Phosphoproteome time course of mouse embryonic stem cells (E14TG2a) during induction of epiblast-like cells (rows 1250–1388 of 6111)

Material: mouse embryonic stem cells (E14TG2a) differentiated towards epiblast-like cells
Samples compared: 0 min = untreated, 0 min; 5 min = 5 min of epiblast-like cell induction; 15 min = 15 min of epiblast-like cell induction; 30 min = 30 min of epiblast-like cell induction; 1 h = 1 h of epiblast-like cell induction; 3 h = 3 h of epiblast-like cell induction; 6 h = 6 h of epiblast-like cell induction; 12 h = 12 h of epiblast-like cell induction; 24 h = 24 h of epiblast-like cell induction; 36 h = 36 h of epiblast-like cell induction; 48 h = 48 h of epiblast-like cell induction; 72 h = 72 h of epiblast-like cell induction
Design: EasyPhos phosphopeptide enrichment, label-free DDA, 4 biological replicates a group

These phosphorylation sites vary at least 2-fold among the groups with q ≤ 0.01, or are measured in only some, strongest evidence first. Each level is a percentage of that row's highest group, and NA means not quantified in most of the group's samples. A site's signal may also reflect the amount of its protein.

Gene	Residue	Accession	Protein name	0 min	5 min	15 min	30 min	1 h	3 h	6 h	12 h	24 h	36 h	48 h	72 h
Ankrd17	S1692	Q99NH0	Ankyrin repeat domain-containing protein 17	42	44	33	2	60	57	57	80	84	100	83	65
Prune1	T411	Q8BIW1	Exopolyphosphatase PRUNE1	NA	NA	13	11	19	37	45	50	46	90	100	35
Sh3kbp1	S274	Q8R550	SH3 domain-containing kinase-binding protein 1	NA	NA	17	37	25	16	18	58	100	63	47	51
Pip5k1b	S445	P70181	Phosphatidylinositol 4-phosphate 5-kinase type-1 beta	100	10	6	11	15	21	42	60	NA	NA	NA	NA
Map1b	S1271 and/or T1277	P14873	Microtubule-associated protein 1B	37	39	48	24	35	46	65	31	62	94	100	94
Clasp2	S319	Q8BRT1	CLIP-associating protein 2	NA	9	NA	16	22	41	12	53	58	70	100	46
Tle4	S292	Q62441	Transducin-like enhancer protein 4	29	28	23	27	27	31	38	52	85	100	70	27
Tnks1bp1	T1025	P58871	182 kDa tankyrase-1-binding protein	20	100	78	77	61	19	16	8	13	17	15	18
Hells	S815	Q60848	Lymphocyte-specific helicase	10	NA	11	34	28	NA	30	43	47	76	97	100
Psrc1	S50	Q9D0P7	Proline/serine-rich coiled-coil protein 1	22	17	21	17	17	18	27	49	61	100	27	23
Ect2	S370	Q07139	Protein ECT2	42	54	38	20	27	42	80	100	79	82	41	39
Tfap2c	S433	Q61312	Transcription factor AP-2 gamma	100	85	84	48	42	46	37	17	NA	NA	NA	NA
Srcap	S579	A0A087WNL7	Snf2-related CREBBP activator protein	44	71	83	83	100	89	60	44	41	24	43	75
Irs2	S303	P81122	Insulin receptor substrate 2	10	10	12	12	13	34	37	21	15	21	26	100
Epb4.1l1	T550	A2AUK5	Band 4.1-like protein 1	100	17	28	9	29	66	68	63	21	9	11	6
Map1b	S1614	P14873	Microtubule-associated protein 1B	22	22	14	28	7	23	11	15	18	53	100	94
Lima1	S467	Q9ERG0	LIM domain and actin-binding protein 1	72	92	86	100	88	67	55	47	NA	NA	NA	12
Deptor	S244	Q570Y9	DEP domain-containing mTOR-interacting protein	77	24	32	7	10	33	68	73	100	95	49	34
Bend3	S91	Q6PAL0	BEN domain-containing protein 3	NA	21	21	14	NA	20	26	41	37	72	88	100
Plekhg3	S758	Q4VAC9	Pleckstrin homology domain-containing family G member 3	NA	20	20	49	75	79	94	100	56	55	46	NA
Rarg	S451	P18911	Retinoic acid receptor gamma	22	26	35	32	33	40	42	100	89	96	85	79
Rrp12	S91	Q6P5B0	RRP12-like protein	48	36	26	23	15	14	16	20	17	23	29	100
S1pr2	S331	P52592	Sphingosine 1-phosphate receptor 2	18	100	63	33	31	11	NA	NA	NA	29	NA	NA
Rbbp8	S378	Q80YR6	DNA endonuclease RBBP8	16	48	72	100	68	34	28	NA	10	16	NA	NA
Mki67	S503	E9PVX6	Proliferation marker protein Ki-67	16	31	30	16	36	45	63	47	82	100	68	88
Slc16a1	S210	P53986	Monocarboxylate transporter 1	31	17	23	37	51	81	93	98	100	78	81	85
Vim	S459	P20152	Vimentin	86	60	61	44	54	100	92	58	85	69	25	16
Elac2	S797	Q80Y81	Zinc phosphodiesterase ELAC protein 2	59	43	65	30	20	29	30	19	31	28	56	100
Mink1	S746	Q9JM52	Misshapen-like kinase 1	38	16	27	17	19	25	45	78	100	81	57	46
Thumpd2	S172	Q9CZB3	U6 snRNA (guanine-N(2))-methyltransferase THUMPD2	100	74	76	69	66	64	62	55	51	37	37	28
Srrm2	S1538	Q8BTI8	Serine/arginine repetitive matrix protein 2	18	12	8	17	13	47	68	95	73	100	65	59
Tmem94	S221 and/or S225	Q7TSH8	Transmembrane protein 94	NA	26	27	27	47	100	92	63	49	14	43	94
Slc4a11	S290	A2AJN7	Solute carrier family 4 member 11	NA	NA	12	NA	9	7	NA	100	NA	NA	31	13
Pum2	S100	Q80U58	Pumilio homolog 2	NA	NA	NA	NA	24	16	46	84	64	100	45	7
Gtse1	S310	Q8R080	G2 and S phase-expressed protein 1	NA	64	100	35	28	13	NA	NA	NA	12	NA	NA
Usp28	S729	Q5I043	Ubiquitin carboxyl-terminal hydrolase 28	40	27	34	23	26	14	23	39	86	100	94	56
Srek1ip1	S94	Q4V9W2	Protein SREK1IP1	19	93	92	99	100	95	54	51	44	42	35	31
Znf106	S876	O88466	Zinc finger protein 106	37	100	86	75	18	11	9	22	NA	13	9	23
Kdm2b	S418	Q6P1G2	Lysine-specific demethylase 2B	NA	NA	NA	6	11	NA	NA	13	38	36	66	100
Myo9a	S2296	Q8C170	Unconventional myosin-IXa	29	77	73	100	93	37	14	NA	NA	17	NA	NA
Rell1	S167	Q8K2J7	RELT-like protein 1	12	87	89	100	83	18	12	8	19	21	20	19
Cep128	S1058	Q8BI22	Centrosomal protein of 128 kDa	72	69	59	66	100	62	86	85	59	35	18	29
Fam178a	S339	E9Q839	Protein FAM178A	NA	100	99	73	56	NA	NA	NA	10	NA	NA	NA
Nusap1	S290	Q9ERH4	Nucleolar and spindle-associated protein 1	16	50	63	16	30	67	100	NA	71	52	42	78
Itpka	S20	Q8R071	Inositol-trisphosphate 3-kinase A	100	91	82	53	61	67	69	46	29	NA	NA	NA
Marcks	S27	P26645	Myristoylated alanine-rich C-kinase substrate	28	36	32	31	30	32	47	48	93	100	91	95
Phldb1	S541	Q6PDH0	Pleckstrin homology-like domain family B member 1	12	NA	NA	NA	NA	NA	23	100	61	9	31	46
Tmf1	S357	B9EKI3	TATA element modulatory factor	30	86	100	71	61	35	45	22	35	37	20	21
Jmjd1c	S436	Q69ZK6	Probable JmjC domain-containing histone demethylation protein 2C	34	34	34	34	39	40	58	70	86	96	88	100
Dnttip2	S37	Q8R2M2	Deoxynucleotidyltransferase terminal-interacting protein 2	100	31	66	32	59	82	48	4	20	4	16	72
Garem1	S613	Q3UFT3	GRB2-associated and regulator of MAPK protein	14	34	34	56	61	100	82	75	68	55	63	37
Eps8	S661	Q08509	Epidermal growth factor receptor kinase substrate 8	100	73	39	26	15	14	8	6	9	13	10	9
Efr3a	S360	Q8BG67	Protein EFR3 homolog A	64	15	NA	NA	13	NA	42	100	46	17	29	24
Stim1	S519	P70302	Stromal interaction molecule 1	100	68	24	27	4	NA	16	13	20	18	36	41
Itprid2	S745	Q922B9	Protein ITPRID2	100	61	56	49	59	48	58	40	34	24	20	20
Ankrd11	S1799	E9Q4F7	Ankyrin repeat domain-containing protein 11	91	100	59	57	27	10	6	NA	12	9	6	6
Zfp185	S67	G5E8W8	Zinc finger protein 185	51	20	12	21	28	25	49	62	69	83	NA	100
Gli2	S1087	Q0VGT2	Zinc finger protein GLI2	38	69	80	80	100	44	22	25	27	21	NA	NA
Rptor	S719	Q8K4Q0	Regulatory-associated protein of mTOR	20	100	90	66	30	16	NA	NA	NA	16	NA	13
Supt20h	S505	Q7TT00	Transcription factor SPT20 homolog	21	74	100	87	53	8	NA	NA	NA	NA	NA	NA
Mepce	S126	Q8K3A9	7SK snRNA methylphosphate capping enzyme	28	40	100	39	21	14	13	NA	11	21	14	23
Nav2	S560	V9GXT3	Neuron navigator 2	NA	NA	NA	NA	NA	NA	9	41	49	100	31	NA
Kif4	S802	P33174	Chromosome-associated kinesin KIF4	30	47	42	100	49	9	16	6	13	24	NA	12
Morc3	S501	F7BJB9	MORC family CW-type zinc finger protein 3	NA	16	NA	13	12	NA	10	NA	13	NA	100	47
Anapc1	S547	P53995	Anaphase-promoting complex subunit 1	NA	9	NA	11	23	40	63	100	73	61	35	32
Sntb2	S373	Q61235	Beta-2-syntrophin	46	88	93	100	77	50	51	31	54	41	22	18
Bard1	S368	O70445	BRCA1-associated RING domain protein 1	25	100	90	78	38	11	13	30	24	24	18	16
Dlgap3	S712	Q6PFD5	Disks large-associated protein 3	19	99	100	51	41	24	11	11	NA	NA	NA	NA
Dennd2b	S48	Q924W7	DENN domain-containing protein 2B	17	50	100	95	85	33	44	22	NA	20	NA	12
Rrp12	T94	Q6P5B0	RRP12-like protein	47	36	27	22	15	14	17	20	17	24	29	100
Mki67	S1366	E9PVX6	Proliferation marker protein Ki-67	26	29	40	13	22	46	100	45	83	72	72	97
Gfpt2	S244	Q9Z2Z9	Glutamine--fructose-6-phosphate aminotransferase [isomerizing] 2	48	97	100	67	59	37	20	21	21	40	32	18
Zmym3	S958 and/or S961	Q9JLM4	Zinc finger MYM-type protein 3	100	91	93	93	76	61	77	64	68	52	31	17
Kmt2c	S1300	Q8BRH4	Histone-lysine N-methyltransferase	50	67	100	81	74	37	32	24	25	23	21	15
Zfp185	S64	G5E8W8	Zinc finger protein 185	29	24	12	20	18	17	36	54	65	77	85	100
Fam8a1	S45	Q3URQ4	Family with sequence similarity 8, member A1	27	68	87	100	87	31	32	22	NA	22	27	NA
Smarca4	S1349	Q3TKT4	SWI/SNF-related matrix-associated actin-dependent regulator of chromatin subfamily A member 4	52	100	70	40	15	18	20	14	25	27	27	31
Ibtk	S991	Q6ZPR6	Inhibitor of Bruton tyrosine kinase	NA	100	91	47	58	28	6	NA	NA	39	18	30
Pikfyve	S307	Q9Z1T6	1-phosphatidylinositol 3-phosphate 5-kinase	100	92	81	52	49	27	29	32	28	29	18	21
Tmem245	S323	B1AZA5	Transmembrane protein 245	11	19	39	43	84	100	70	43	48	43	12	47
Tp53bp1	S1423	P70399	TP53-binding protein 1	20	17	19	21	21	26	28	33	42	52	64	100
Prrc2b	S166 and/or S168	Q7TPM1	Protein PRRC2B	NA	78	100	81	93	38	35	23	19	NA	NA	NA
Plekha7	S601	Q3UIL6	Pleckstrin homology domain-containing family A member 7	20	68	50	100	67	42	40	41	37	57	33	23
Afdn	S557	Q9QZQ1	Afadin	NA	100	97	35	31	23	NA	NA	7	24	NA	32
Zyx	S272	Q62523	Zyxin	NA	NA	NA	NA	NA	NA	15	NA	31	63	52	100
Ppp1r12a	S477	Q9DBR7	Protein phosphatase 1 regulatory subunit 12A	11	100	55	80	61	15	NA	16	18	38	13	13
Q91Z58	S984	Q91Z58	Uncharacterized protein C6orf132 homolog	NA	NA	NA	NA	NA	NA	9	NA	13	8	29	100
Suv39h2	S451	Q9EQQ0	Histone-lysine N-methyltransferase SUV39H2	16	25	26	22	28	29	23	25	38	41	64	100
Chek2	S265	Q9Z265	Serine/threonine-protein kinase Chk2	39	66	52	60	71	50	40	42	20	11	100	61
Map1b	S1420	P14873	Microtubule-associated protein 1B	31	27	22	29	26	26	33	60	63	100	74	40
Plcb4	S890	Q91UZ1	Phosphoinositide phospholipase C	54	74	100	62	63	24	6	NA	3	8	8	15
Rps6ka6	S398	Q7TPS0	Ribosomal protein S6 kinase	NA	39	38	52	67	55	22	24	30	100	83	49
Efr3a	S363	Q8BG67	Protein EFR3 homolog A	64	33	19	21	28	11	44	100	43	23	19	21
Lpar1	S344	P61793	Lysophosphatidic acid receptor 1	37	79	60	91	75	100	77	48	94	78	49	10
Ect2	S367	Q07139	Protein ECT2	39	51	37	19	25	45	85	100	88	89	50	46
Tfeb	S331	Q9R210	Transcription factor EB	60	52	53	49	88	72	100	56	41	20	NA	NA
Rrp9	S51	Q91WM3	U3 small nucleolar RNA-interacting protein 2	35	31	21	19	16	21	26	39	36	55	100	72
Atp2a2	S663	O55143	Sarcoplasmic/endoplasmic reticulum calcium ATPase 2	100	76	79	71	55	63	61	45	32	27	34	28
Q3TEI4	S493 and/or S494	Q3TEI4	Uncharacterized protein C15orf39 homolog	NA	NA	NA	10	NA	26	45	42	47	72	49	100
Rb1cc1	T250	Q9ESK9	RB1-inducible coiled-coil protein 1	NA	21	25	41	39	65	74	90	100	76	61	90
Epb41l1	S430	Q9Z2H5	Erythrocyte membrane protein band 4.1 like 1	98	88	98	100	77	84	51	52	30	11	9	NA
Mtcl3	S779	Q6NZL0	Microtubule cross-linking factor 3	NA	NA	NA	22	NA	NA	60	100	93	73	61	43
Eya1	S313	P97767	Protein phosphatase EYA1	100	96	95	80	72	99	78	60	28	NA	NA	NA
Sh3gl1	S287	Q62419	Endophilin-A2	32	100	71	45	36	27	NA	15	24	16	29	51
Kat6b	T358	Q8BRB7	Histone acetyltransferase KAT6B	NA	37	93	100	55	39	21	20	NA	20	15	NA
Marcksl1	S151	P28667	MARCKS-related protein	33	17	20	18	16	13	13	19	22	25	100	73
Nav2	S1752	V9GXT3	Neuron navigator 2	NA	NA	NA	NA	NA	NA	8	24	39	100	82	35
Numa1	S1835	E9Q7G0	Nuclear mitotic apparatus protein 1	27	26	20	24	26	82	66	61	66	61	100	91
Arhgef11	S1458	E9Q0A3	Rho guanine nucleotide exchange factor 11	NA	64	57	83	100	38	14	NA	20	18	13	14
Nup153	S335	E9Q3G8	Nuclear pore complex protein Nup153	15	42	61	77	100	50	28	14	19	19	22	23
Nkx1-2	S135	P42580	NK1 transcription factor-related protein 2	96	68	44	100	80	58	30	NA	6	12	NA	NA
Nav1	S759	Q8CH77	Neuron navigator 1	56	35	34	30	23	31	39	62	100	88	47	47
Kmt2d	S2299	Q6PDK2	Histone-lysine N-methyltransferase 2D	76	91	100	82	86	61	47	36	31	39	25	34
Bin1	S298	O08539	Myc box-dependent-interacting protein 1	10	11	16	14	26	18	15	20	60	93	100	92
Tcf3	S135	P15806	Transcription factor E2-alpha	12	100	88	55	50	NA	13	NA	21	26	16	28
Irs1	S1097	P35569	Insulin receptor substrate 1	15	NA	11	NA	18	12	NA	7	4	NA	NA	100
Arfgef2	S218	A2A5R2	Brefeldin A-inhibited guanine nucleotide-exchange protein 2	99	77	88	99	100	68	62	58	56	48	32	22
Rab11fip5	S480	Q8R361	Rab11 family-interacting protein 5	97	33	50	30	38	80	100	71	59	9	NA	NA
Tfe3	S567	Q64092	Transcription factor E3	100	15	17	21	15	9	24	27	32	94	69	47
Ahctf1	S1931	Q8CJF7	Protein ELYS	22	81	100	96	81	54	49	51	34	79	56	31
Plekha7	S628	Q3UIL6	Pleckstrin homology domain-containing family A member 7	16	27	25	100	65	65	58	78	46	59	43	35
Map7	S183	O88735	Ensconsin	43	49	51	85	58	71	74	100	59	41	32	21
Macf1	S2081	E9PVY8	Microtubule-actin cross-linking factor 1	24	23	16	35	43	61	65	75	100	77	51	15
Fbrsl1	S197	E9Q9T0	Fibrosin-like 1	100	42	38	20	18	24	17	14	9	NA	NA	NA
Scrib	S821	Q80U72	Protein scribble homolog	21	41	56	100	62	19	23	NA	9	14	11	NA
Hjurp	S499	Q6PG16	Holliday junction recognition protein	28	9	16	14	15	33	32	47	43	92	100	88
Slc9a1	S697	Q61165	Sodium/hydrogen exchanger 1	100	41	29	17	24	36	33	24	12	10	17	18
Bclaf1	S752	Q8K019	Bcl-2-associated transcription factor 1	31	92	100	81	54	48	33	48	38	59	26	18
Fnip1	S261	Q68FD7	Folliculin-interacting protein 1	100	68	56	59	43	71	70	42	22	33	8	18
Armh4	S591	Q8BT18	Armadillo-like helical domain-containing protein 4	NA	94	100	53	74	70	67	49	36	34	15	NA
Erbin	S929	Q80TH2	Erbin	34	NA	NA	NA	7	25	52	100	27	14	9	21
Mga	S277	A2AWL7	MAX gene-associated protein	37	58	100	97	85	77	26	11	9	10	27	34
Mprip	S221	P97434	Myosin phosphatase Rho-interacting protein	NA	29	37	3	53	71	76	24	83	87	51	100
Srgap2	S990	Q91Z67	SLIT-ROBO Rho GTPase-activating protein 2	11	61	64	72	100	66	50	35	58	50	42	57
Blm	T125	O88700	RecQ-like DNA helicase BLM	21	89	100	60	37	24	20	NA	19	22	16	24
Tmem51	S159	Q99LG1	Transmembrane protein 51	100	87	49	75	31	77	82	22	29	8	11	17
Tmem51	S114	Q99LG1	Transmembrane protein 51	82	85	92	66	100	85	26	45	17	6	8	20
Bod1l	S1676	E9Q6J5	Biorientation of chromosomes in cell division protein 1-like 1	39	74	83	100	100	70	38	26	28	31	34	33
Tcf12	S79	Q61286	Transcription factor 12	11	26	20	NA	NA	NA	52	33	52	100	57	93